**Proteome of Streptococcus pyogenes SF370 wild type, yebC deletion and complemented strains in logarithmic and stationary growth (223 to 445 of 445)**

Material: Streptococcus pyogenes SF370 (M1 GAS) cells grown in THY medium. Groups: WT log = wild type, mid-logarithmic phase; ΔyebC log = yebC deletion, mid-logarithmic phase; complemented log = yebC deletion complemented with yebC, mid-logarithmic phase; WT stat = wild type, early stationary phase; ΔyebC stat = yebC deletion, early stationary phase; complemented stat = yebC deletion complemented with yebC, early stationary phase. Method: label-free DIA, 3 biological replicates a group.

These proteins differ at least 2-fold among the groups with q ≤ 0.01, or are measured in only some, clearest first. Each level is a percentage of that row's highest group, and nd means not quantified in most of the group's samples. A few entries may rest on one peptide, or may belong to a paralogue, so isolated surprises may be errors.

gene	name	WT log	ΔyebC log	complemented log	WT stat	ΔyebC stat	complemented stat
SPy_2033	Uncharacterized protein	95	100	95	41	34	42
SPy_0640	Beta-phosphoglucomutase	100	97	91	59	40	55
SPy_1062	Two-component response regulator	26	30	31	71	100	87
metK1	Uncharacterized protein SPy_0538/M5005_Spy0445	100	97	77	25	25	43
recU	Holliday junction resolvase RecU	55	66	100	12	24	nd
SPy_0572	PTS system sucrose-specific EIIBCA component	36	25	25	71	82	100
SPy_1206	ABC transporter (ATP-binding protein)	85	100	95	39	41	43
nagB	Glucosamine-6-phosphate deaminase	48	100	72	42	26	33
copA		35	39	40	98	96	100
ahpC		36	39	36	100	65	85
SPy_0189	Phosphoadenosine phosphosulphate reductase domain-containing protein	100	82	83	30	31	34
ntpK		29	36	21	72	100	69
SPy_1737	Hydrolase	83	100	98	32	35	33
dnaJ	Chaperone protein DnaJ	38	49	37	69	100	63
dexB		36	23	31	83	50	100
SPy_1765	D,D-carboxypeptidase	67	84	100	21	40	38
dltC	D-alanyl carrier protein	91	61	100	41	36	36
SPy_0968	Phage protein	44	42	32	82	100	91
SPy_1134	ABC transporter (Binding protein)	77	79	100	22	59	31
srtF	Lantibiotic transport ATP-binding protein SrtF	35	52	31	77	100	81
dltD		100	70	77	34	47	30
sunL		70	68	100	47	21	31
SPy_1781	Hydrolase	86	97	100	42	64	41
coaA	Pantothenate kinase	36	36	36	92	83	100
SPy_2172	Transcription regulator PadR N-terminal domain-containing protein	38	46	43	91	69	100
SPy_1659		81	100	87	43	73	45
SPy_0245	Response regulator	67	100	93	27	39	39
SPy_0568	Hydrolase	89	100	78	32	25	34
pyrG	CTP synthase	100	68	96	67	36	61
malM		27	32	37	100	56	90
SPy_1232	Methyltransferase small domain-containing protein	28	51	29	35	100	48
malF		34	34	28	100	89	100
SPy_0127	Signal peptidase I	99	98	100	35	39	41
glmS	Glutamine--fructose-6-phosphate aminotransferase [isomerizing]	99	100	99	66	48	67
SPy_1434	Heavy metal-transporting ATPase	48	52	49	100	100	100
SPy_1576	Chorismate mutase	67	100	80	40	41	37
emm1		90	89	100	31	59	53
SPy_0400	DNA polymerase III delta' subunit	70	72	100	29	38	37
pbpX		83	76	100	27	64	23
lppC		94	89	100	35	92	44
SPy_0288	Cysteine desulfurase	100	70	92	56	41	54
SPy_0913	Ribosomal protein S1-like DNA-binding protein	95	100	90	45	60	42
SPy_1564	Uncharacterized protein	37	43	48	80	99	100
SPy_1599	Beta-glucosidase	29	47	36	83	97	100
SPy_1735	tRNA threonylcarbamoyladenosine biosynthesis protein TsaE	90	99	100	55	39	58
thiI	Probable tRNA sulfurtransferase	99	62	100	62	47	62
mipB		54	38	50	100	71	98
SPy_1037	YbbR-like domain-containing protein	91	89	100	42	74	37
SPy_1844		96	85	100	38	42	43
SPy_1863	Transcriptional activator regulator protein	15	16	60	38	100	24
SPy_0721	Flavodoxin	80	100	74	37	31	37
SPy_1731	Uncharacterized protein	42	59	43	82	100	81
msmK		44	51	47	92	87	100
SPy_0873	RelA/SpoT domain-containing protein	88	100	95	32	35	29
clpC		97	70	100	51	37	49
cfa		43	38	34	95	100	80
citX	Probable apo-citrate lyase phosphoribosyl-dephospho-CoA transferase	19	24	24	87	82	100
ybeY	Endoribonuclease YbeY	69	100	74	37	41	40
dltB		46	34	50	93	59	100
SPy_0843	Gram-positive cocci surface proteins LPxTG domain-containing protein	38	99	52	32	100	45
SPy_0622	DUF1934 domain-containing protein	91	82	100	69	35	62
prgA		83	100	85	50	94	46
SPy_0129	Sortase B	58	66	100	31	60	27
SPy_1733	Transcription regulator	97	95	100	42	78	38
phr		59	41	71	96	84	100
SPy_0679	Methyltransferase	90	88	100	36	20	44
rsgA	Small ribosomal subunit biogenesis GTPase RsgA	100	73	99	51	46	46
SPy_0793	Sulfatase N-terminal domain-containing protein	67	43	63	94	74	100
SPy_1161	Ribosome biogenesis GTPase A	63	100	75	26	57	36
tmcAL	tRNA(Met) cytidine acetate ligase	79	58	100	24	54	24
SPy_0041	Acyltransferase	58	42	51	94	69	100
aroE.2		75	100	88	26	33	67
SPy_2125	Repressor protein-phage associated	46	57	44	80	100	72
SPy_1686	PepSY domain-containing protein	95	100	88	48	61	40
lemA		33	31	31	82	70	100
SPy_1873	[Ribosomal protein bS18]-alanine N-acetyltransferase	100	91	85	46	45	41
htrA		66	43	59	100	75	87
SPy_1487	HIRAN domain-containing protein	45	50	38	24	100	26
ecfA1	Energy-coupling factor transporter ATP-binding protein EcfA1	98	84	100	69	39	67
SPy_1989	DUF3013 domain-containing protein	92	100	96	40	43	33
pabB		98	100	95	59	43	58
SPy_1606	Uncharacterized RNA methyltransferase SPy_1606/M5005_Spy1319	100	92	98	41	87	36
argR2	Arginine repressor	48	55	54	94	100	96
SPy_2006	Histidine triad protein	38	38	39	26	100	25
SPy_0775	Neutral zinc metallopeptidase	100	59	71	30	61	23
SPy_1780	UspA domain-containing protein	40	58	49	92	100	98
SPy_1285	Transcriptional regulator (GntR family)	34	30	34	100	66	81
SPy_0815	TBC1 domain family member 8B	100	82	89	31	50	44
pmi		100	49	91	97	49	81
SPy_0656	Uncharacterized protein	48	63	41	64	100	80
mscL		47	64	47	78	100	93
SPy_1184	Decarboxylase, beta subunit	24	25	23	100	44	89
SPy_0577	Uncharacterized protein	29	40	32	83	97	100
mur1.2		94	83	100	27	32	40
clpE		75	48	69	100	54	88
SPy_0277	Glutamine-binding periplasmic protein	46	49	54	92	85	100
mvaK1		90	93	100	60	42	63
folC.2		100	69	84	45	36	40
yidC2	Membrane protein insertase YidC 2	49	42	48	87	69	100
SPy_0516	Glucosyl transferase	100	53	83	32	46	44
metB		27	100	35	40	93	46
SPy_0919	DUF3042 domain-containing protein	46	50	38	100	92	77
regR		29	32	41	73	100	79
lplA		52	48	51	89	100	85
SPy_1603	Glycosyl hydrolase	35	28	30	100	79	74
SPy_0598	Phosphoglycerate mutase	81	100	75	49	52	52
murM		92	85	100	29	85	34
SPy_1534	Transcriptional regulator	100	91	81	58	77	48
SPy_1247	Myo-inositol-1(Or 4)-monophosphatase	100	85	93	57	42	56
SPy_2058	Preprotein translocase subunit SecE	42	61	43	86	85	100
mvaD		100	79	87	57	43	62
guaA	GMP synthase [glutamine-hydrolyzing]	100	60	79	76	48	67
SPy_1681	NADH peroxidase	70	73	84	41	100	45
SPy_1850	Esterase	90	100	94	40	43	40
SPy_2088	Cationic amino acid transporter protein	nd	nd	22	84	70	100
SPy_1158	DAGKc domain-containing protein	49	44	53	100	95	90
nupC		43	47	49	78	100	100
SPy_0710	N-acetylmuramoyl-L-alanine amidase	71	100	72	82	23	60
SPy_0653	Putative gluconeogenesis factor	100	60	89	67	41	67
pbp1b		100	82	92	46	67	58
SPy_0542	UDP-glucose 6-dehydrogenase	94	62	100	47	31	49
xseA	Exodeoxyribonuclease 7 large subunit	77	44	79	92	71	100
nrdR	Transcriptional repressor NrdR	93	98	100	67	45	65
SPy_0591	Protease	100	92	94	58	45	55
SPy_1787	ABC transporter (ATP-binding protein)	79	100	87	40	82	46
SPy_0818	Capsule synthesis protein CapA domain-containing protein	42	48	50	76	100	79
SPy_1600	Hyaluronidase	39	43	38	92	91	100
SPy_1355	CBS domain-containing protein	96	100	88	36	97	25
SPy_0844	Pyridoxamine 5'-phosphate oxidase N-terminal domain-containing protein	45	93	63	60	100	60
SPy_2106	N-acetyltransferase domain-containing protein	100	65	65	38	34	39
SPy_1984	Putative NrdI-like protein	89	100	82	60	42	73
SPy_0358	Uncharacterized membrane protein SPy_0358/M5005_Spy0301	63	49	63	98	41	100
SPy_2193		78	43	65	100	59	91
sodA	Superoxide dismutase [Mn]	51	54	49	100	87	90
adcA	Zinc-binding protein AdcA	42	58	52	100	82	96
SPy_2023	Immunogenic protein	33	nd	nd	99	47	100
prsA1	Foldase protein PrsA 1	90	91	100	56	97	50
fbp		62	100	78	44	86	64
SPy_1138	FAD:protein FMN transferase	34	43	33	49	100	50
SPy_1741	Uncharacterized protein	86	84	100	30	34	27
mvaK2		100	76	91	63	43	65
pepC		70	49	62	100	63	94
SPy_1538	Type II DNA modification methyltransferase	59	47	55	99	99	100
SPy_0442	Glycerol-3-phosphate transporter	41	59	43	81	100	85
pyrB	Aspartate carbamoyltransferase catalytic subunit	100	80	82	57	36	36
SPy_0408		46	57	45	100	78	77
aroE	Shikimate dehydrogenase (NADP(+))	99	100	96	55	48	57
opuAA		67	45	63	93	78	100
SPy_2209	DUF2179 domain-containing protein	49	42	53	61	52	100
SPy_0472	Uracil-DNA glycosylase-like domain-containing protein	53	44	57	100	78	84
SPy_1259	Transcriptional regulator	49	78	56	68	100	77
dppD		87	93	100	45	66	45
nrdE.2		100	66	78	56	48	48
dppE		80	100	98	49	48	49
SPy_0599	Cys-tRNA(Pro)/Cys-tRNA(Cys) deacylase	61	49	52	84	92	100
SPy_1149	ABC transporter (ATP-binding protein)	95	100	88	51	37	49
SPy_1114	RCK C-terminal domain-containing protein	33	52	33	52	100	61
infB	Translation initiation factor IF-2	74	100	74	47	88	54
htpX	Protease HtpX homolog	39	43	47	60	100	66
SPy_2065	TcaA 4th domain-containing protein	70	50	63	100	91	97
SPy_1551	B3/B4 tRNA-binding domain-containing protein	63	54	50	96	100	82
radA	DNA repair protein RadA	76	92	100	42	60	53
nrdF.2		100	73	88	57	45	61
SPy_1228	Lipoprotein	47	73	57	75	100	73
ileS	Isoleucine--tRNA ligase	100	62	69	81	42	54
SPy_1179	Transcriptional regulator	44	88	100	36	54	42
relA		91	100	90	46	62	46
SPy_1144	N-acetyltransferase domain-containing protein	95	89	99	100	48	97
trcF		79	75	100	54	46	44
pyrR	Bifunctional protein PyrR	55	100	85	43	57	52
SPy_1122	cysteine desulfurase	100	69	89	63	41	48
mraY	Phospho-N-acetylmuramoyl-pentapeptide-transferase	68	38	61	100	58	83
SPy_0576	Permease	76	54	34	94	40	100
rnr		46	85	68	32	100	34
SPy_0923	Cystathionine beta-lyase	100	100	75	59	38	50
SPy_0802	LysM domain-containing protein	53	45	50	70	100	58
SPy_1511	Uncharacterized protein	51	57	45	89	100	77
SPy_0928	DnaB/C C-terminal domain-containing protein	85	94	100	64	39	42
recG		80	58	100	36	37	36
SPy_2111	DUF2079 domain-containing protein	55	60	49	81	84	100
nrdF.1		98	95	100	45	41	45
mutS2	Endonuclease MutS2	100	98	99	50	81	54
SPy_1959	NADPH-dependent FMN reductase-like domain-containing protein	74	100	71	48	45	44
SPy_0363	Phosphoesterase	100	79	86	39	40	42
SPy_1644	THUMP domain-containing protein	88	91	100	48	75	46
queH	Epoxyqueuosine reductase QueH	80	86	100	51	47	57
SPy_0715	Transcriptional regulator (GntR family)	61	95	84	49	100	41
phoH		100	56	76	63	46	60
atoA		56	100	84	44	45	39
pvaA	Pneumococcal vaccine antigen A homolog	93	100	78	58	35	78
rgpEc		100	74	99	70	50	61
SPy_0540	Glucosyl-3-phosphoglycerate synthase	97	82	100	62	47	66
SPy_1536	Endopeptidase La	54	54	49	100	88	98
rimP	Ribosome maturation factor RimP	59	100	82	43	77	44
mnmA	tRNA-specific 2-thiouridylase MnmA	64	100	71	45	60	48
SPy_0587	General stress protein	48	51	47	73	66	100
pepQ		68	49	52	100	76	92
ropB		79	47	69	93	87	100
SPy_1790	ABC transporter (ATP-binding protein)	61	100	65	40	54	49
dnaG		86	100	83	46	56	37
SPy_1486	Repressor-phage associated	50	60	46	85	90	100
SPy_1419	Integral membrane protein	56	100	73	36	53	41
SPy_1225	Sugar ABC transporter (Permease protein)	47	44	47	66	80	100
SPy_1903	Glycerate kinase	49	96	89	41	100	53
clpP	ATP-dependent Clp protease proteolytic subunit	48	46	67	100	87	94
nagA		45	67	41	94	93	100
SPy_2176	ABC-2 type transporter transmembrane domain-containing protein	99	96	100	43	55	58
SPy_1160	DUF1836 domain-containing protein	38	63	43	100	85	82
SPy_0642	4Fe-4S ferredoxin-type domain-containing protein	48	51	43	64	100	62
sstT	Serine/threonine transporter SstT	60	41	55	92	54	100
cspA	Major cold shock protein	91	100	90	63	65	43
SPy_0922		54	78	54	50	100	57
SPy_1143	L-threonylcarbamoyladenylate synthase	91	100	69	70	43	62
dnaX		91	68	100	55	50	61
scpA	Segregation and condensation protein A	72	87	100	52	53	44
ftsX		84	70	82	50	100	59
vicX		100	77	88	62	47	59
SPy_1622	Sensor histidine kinase	83	47	71	100	57	100
SPy_0334	DUF177 domain-containing protein	90	100	65	54	60	48
SPy_0376	Radical SAM core domain-containing protein	69	100	84	52	43	44
cysE		62	57	44	75	100	81
infA	Translation initiation factor IF-1	83	48	59	99	100	98
pcp	Pyrrolidone-carboxylate peptidase	67	50	51	100	96	95